## Type I and type II muscle fiber proteomes in women before and after 8 weeks of resistance training

Healthy women gave skeletal muscle biopsies before and after 8 weeks of resistance training. Fibers were sorted by myosin heavy chain isoform and pooled into type I (slow-twitch, oxidative) and type II (fast-twitch, more glycolytic) samples for each participant and time point. This design shows which proteins distinguish the fiber types and which shift with training in each type.

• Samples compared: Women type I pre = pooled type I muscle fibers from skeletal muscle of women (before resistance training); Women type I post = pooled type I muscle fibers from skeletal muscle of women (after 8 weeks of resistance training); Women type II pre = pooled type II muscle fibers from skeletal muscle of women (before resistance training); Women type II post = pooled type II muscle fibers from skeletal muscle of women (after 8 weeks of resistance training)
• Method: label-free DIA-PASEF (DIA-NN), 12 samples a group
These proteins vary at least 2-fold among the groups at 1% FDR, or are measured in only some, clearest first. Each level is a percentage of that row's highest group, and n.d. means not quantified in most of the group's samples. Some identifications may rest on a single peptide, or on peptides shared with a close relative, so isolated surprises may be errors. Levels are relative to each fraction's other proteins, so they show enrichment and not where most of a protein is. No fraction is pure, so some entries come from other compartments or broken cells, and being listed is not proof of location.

Gene name	Protein id	Protein	Women type I pre	Women type I post	Women type II pre	Women type II post
MYH2	Q9UKX2	Myosin-2	2	1	100	82
MYBPC2	Q14324	Myosin-binding protein C, fast-type	3	2	100	89
TNNI1	P19237	Troponin I, slow skeletal muscle	100	94	2	2
MYH1	P12882	Myosin-1	2	<1	100	41
TNNT1	P13805	Troponin T, slow skeletal muscle	97	100	3	3
TNNC2	P02585	Troponin C, skeletal muscle	3	2	93	100
TNNT3	P45378	Troponin T, fast skeletal muscle	4	3	100	97
TNNC1	P63316	Troponin C, slow skeletal and cardiac muscles	100	92	4	4
MYL3	P08590	Myosin light chain 3	100	96	4	4
MYL11	Q96A32	Myosin regulatory light chain 11	5	4	100	97
TNNI2	P48788	Troponin I, fast skeletal muscle	3	3	99	100
TPM3	P06753	Tropomyosin alpha-3 chain	100	99	5	5
ATP2A2	P16615	Sarcoplasmic/endoplasmic reticulum calcium ATPase 2	100	92	5	5
MYH7	P12883	Myosin-7	100	89	6	5
MYOZ2	Q9NPC6	Myozenin-2	90	100	4	8
MYL6B	P14649	Myosin light chain 6B	77	100	6	9
PDLIM1	O00151	PDZ and LIM domain protein 1	100	100	9	9
ATP2A1	O14983	Sarcoplasmic/endoplasmic reticulum calcium ATPase 1	12	12	100	80
MYL2	P10916	Myosin regulatory light chain 2, ventricular/cardiac muscle isoform	100	97	7	10
DPYSL3	Q14195	Dihydropyrimidinase-related protein 3	100	98	20	22
MYH4	Q9Y623	Myosin-4	8	6	100	74
LDHB	P07195	L-lactate dehydrogenase B chain	100	95	20	22
IDI2	Q9BXS1	Isopentenyl-diphosphate delta-isomerase 2	100	100	24	23
S100A13	Q99584	Protein S100-A13	17	32	38	100
ACTN3	Q08043	Alpha-actinin-3	16	14	100	67
LDHA	P00338	L-lactate dehydrogenase A chain	30	31	100	96
CKB	P12277	Creatine kinase B-type	100	96	29	30
AK1	P00568	Adenylate kinase isoenzyme 1	39	41	100	95
MYL1	P05976	Myosin light chain 1/3, skeletal muscle isoform	37	35	100	91
CYB5R1	Q9UHQ9	NADH-cytochrome b5 reductase 1	93	100	32	41
ME2	P23368	NAD-dependent malic enzyme, mitochondrial	98	100	39	47
CES2	O00748	Cocaine esterase	83	100	26	43
HSPB6	O14558	Heat shock protein beta-6	77	100	35	66
PFKM	P08237	ATP-dependent 6-phosphofructokinase, muscle type	47	46	100	97
PGM5	Q15124	Phosphoglucomutase-like protein 5	100	100	40	54
ALDH1B1	P30837	Aldehyde dehydrogenase X, mitochondrial	29	36	51	100
CASQ2	O14958	Calsequestrin-2	92	100	35	46
UNC45B	Q8IWX7	Protein unc-45 homolog B	48	50	97	100
PDLIM7	Q9NR12	PDZ and LIM domain protein 7	41	47	100	86
ACAA2	P42765	3-ketoacyl-CoA thiolase, mitochondrial	100	98	47	55
ENO3	P13929	Beta-enolase	45	48	100	97
GLRX	P35754	Glutaredoxin-1	43	42	100	84
MYOM3	Q5VTT5	Myomesin-3	100	94	39	49
PHKG1	Q16816	Phosphorylase b kinase gamma catalytic chain, skeletal muscle/heart isoform	48	50	100	97
ETFA	P13804	Electron transfer flavoprotein subunit alpha, mitochondrial	93	100	50	57
ALDH1A1	P00352	Aldehyde dehydrogenase 1A1	100	84	51	47
MYBPH	Q13203	Myosin-binding protein H	21	45	52	100
DDAH1	O94760	N(G),N(G)-dimethylarginine dimethylaminohydrolase 1	50	54	96	100
AKR1C3	P42330	Aldo-keto reductase family 1 member C3	94	100	42	57
PPP3CB	P16298	Serine/threonine-protein phosphatase 2B catalytic subunit beta isoform	47	52	100	84
ETFB	P38117	Electron transfer flavoprotein subunit beta	92	100	46	51
LRRC39	Q96DD0	Leucine-rich repeat-containing protein 39	91	100	44	46
GPD2	P43304	Glycerol-3-phosphate dehydrogenase, mitochondrial	48	45	100	81
ECH1	Q13011	Delta(3,5)-Delta(2,4)-dienoyl-CoA isomerase, mitochondrial	84	100	49	60
BDH1	Q02338	D-beta-hydroxybutyrate dehydrogenase, mitochondrial	100	95	51	46
S100A6	P06703	Protein S100-A6	36	45	47	100
PSME2	Q9UL46	Proteasome activator complex subunit 2	45	48	60	100
CD38	P28907	ADP-ribosyl cyclase/cyclic ADP-ribose hydrolase 1	47	54	99	100
AKR1C2	P52895	Aldo-keto reductase family 1 member C2	90	100	49	74
ART3	Q13508	Ecto-ADP-ribosyltransferase 3	60	46	100	45
S100A4	P26447	Protein S100-A4	48	53	67	100
HACD1	B0YJ81	Very-long-chain (3R)-3-hydroxyacyl-CoA dehydratase 1	67	47	100	67
BPGM	P07738	Bisphosphoglycerate mutase	47	48	100	85
BST2	Q10589	Bone marrow stromal antigen 2	100	86	54	49
S100A16	Q96FQ6	Protein S100-A16	49	76	58	100
XIRP2	A4UGR9	Xin actin-binding repeat-containing protein 2	56	48	100	90
TRDN	Q13061	Triadin	56	48	100	71
SYNRG	Q9UMZ2	Synergin gamma	54	44	100	82
GIGYF2	Q6Y7W6	GRB10-interacting GYF protein 2	100	99	38	57
MYH3	P11055	Myosin-3	100	86	61	49
DSP	P15924	Desmoplakin	60	100	50	100

Slow-fiber proteins such as TNNI1, TNNT1, TNNC1, MYH7, MYL3 and ATP2A2 dominate the type I pools, while MYH2, MYH1, MYBPC2, ACTN3 and the fast troponins mark the type II pools. Type II fibers are also richer in glycolytic and energy-buffering enzymes such as LDHA, AK1 and GPD2, whereas LDHB and CKB are higher in type I fibers. MYH1 falls to under half its pre-training level in type II fibers after training, in line with the known shift away from IIx myosin with resistance exercise.